Title: Negative-mode metabolite levels in apricot fruit at harvest and after 8 days of storage with or without sodium nitroprusside

Apricot fruit (Prunus armeniaca, cultivar Chuanzhihong) were dipped in water or in sodium nitroprusside (SNP), a nitric oxide donor, and held at 25 °C. Nitric oxide can delay ripening and senescence in climacteric fruit, in part by restraining ethylene signalling. Metabolites from fruit sampled at harvest and after 8 days were measured by widely targeted LC-MS/MS in negative ion mode.

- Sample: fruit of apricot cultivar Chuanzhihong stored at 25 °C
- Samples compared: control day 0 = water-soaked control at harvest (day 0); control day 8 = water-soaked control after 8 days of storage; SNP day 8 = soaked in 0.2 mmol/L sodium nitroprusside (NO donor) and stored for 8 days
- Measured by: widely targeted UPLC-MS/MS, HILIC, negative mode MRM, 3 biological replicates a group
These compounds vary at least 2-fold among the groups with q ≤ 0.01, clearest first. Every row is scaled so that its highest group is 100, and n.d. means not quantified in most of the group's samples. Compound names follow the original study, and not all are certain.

compound	control day 0	control day 8	SNP day 8
O-Caffeoyl maltotriose	12	100	48
4-O-Galloyl-1-O-cinnamoyl-beta-D-glucose (tentative)	15	80	100
N-Malonyltryptophan	20	38	100
3'-p-Coumaroyl-sucrose	21	84	100
3,4-Dihydrocoumarin	29	100	86
Phosphoenolpyruvic acid	35	100	88
Rosmarinic acid 3'-O-glucoside	37	100	87
Xanthosine	100	46	44

A handful of compounds differ clearly across the three groups. Half are phenylpropanoid and sugar conjugates, such as O-caffeoyl maltotriose, 3'-p-coumaroyl-sucrose and rosmarinic acid 3'-O-glucoside. These, together with phosphoenolpyruvic acid, are all higher after storage than at harvest. N-Malonyltryptophan is highest in SNP-treated fruit, while xanthosine is highest at harvest.